Title: Organic acids in filtered water from CTAB-degrading membrane biofilm reactors under four operating regimes (negative ion mode)

Membrane biofilm reactors supply oxygen through a composite or polypropylene membrane to a mixed microbial biofilm. Here the biofilm was fed the quaternary ammonium surfactant cetyltrimethylammonium bromide (CTAB), which such communities break down aerobically by mono- and dioxygenation. Filtered reactor water was compared across four conditions: 160 mg/L CTAB plus ammonium at low or high oxygen pressure, 160 mg/L CTAB at high oxygen pressure without added ammonium, and 400 mg/L CTAB at high oxygen pressure. Both membrane types are combined within each condition.

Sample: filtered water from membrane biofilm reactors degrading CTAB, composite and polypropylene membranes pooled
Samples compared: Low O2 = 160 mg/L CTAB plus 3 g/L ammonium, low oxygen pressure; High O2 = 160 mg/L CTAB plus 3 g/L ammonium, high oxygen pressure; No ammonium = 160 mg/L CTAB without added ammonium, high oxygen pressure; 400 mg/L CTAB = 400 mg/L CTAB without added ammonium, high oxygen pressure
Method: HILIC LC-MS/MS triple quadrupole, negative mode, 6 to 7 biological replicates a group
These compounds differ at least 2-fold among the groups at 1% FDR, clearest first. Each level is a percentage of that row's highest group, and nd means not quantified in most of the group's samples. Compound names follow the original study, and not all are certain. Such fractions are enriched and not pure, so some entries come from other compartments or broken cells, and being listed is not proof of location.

Suberic acid: Low O2 = 100, High O2 = 42, No ammonium = 23, 400 mg/L CTAB = 3; 2-Methylglutaric acid: Low O2 = 18, High O2 = 100, No ammonium = 6, 400 mg/L CTAB = 5; Methylmalonic acid: Low O2 = 100, High O2 = 37, No ammonium = 55, 400 mg/L CTAB = 33; Succinic acid: Low O2 = 100, High O2 = 37, No ammonium = 57, 400 mg/L CTAB = 33; 2-Hydroxyglutaric acid: Low O2 = 100, High O2 = 79, No ammonium = 42, 400 mg/L CTAB = 37; 2-Oxoglutaric acid: Low O2 = 99, High O2 = 100, No ammonium = 45, 400 mg/L CTAB = 41; Phenylacetic acid: Low O2 = 43, High O2 = 61, No ammonium = 100, 400 mg/L CTAB = 90.

Several dicarboxylic acids, including suberic, succinic, methylmalonic and 2-hydroxyglutaric acid, peak in the low-oxygen reactors fed ammonium. 2-Oxoglutarate is similarly high in both ammonium-fed conditions and lower in the two conditions without added ammonium. Phenylacetic acid behaves the other way, peaking in the regimes without added ammonium. The replicates within each condition are repeated samples from only two reactors, one per membrane type, not independent reactors.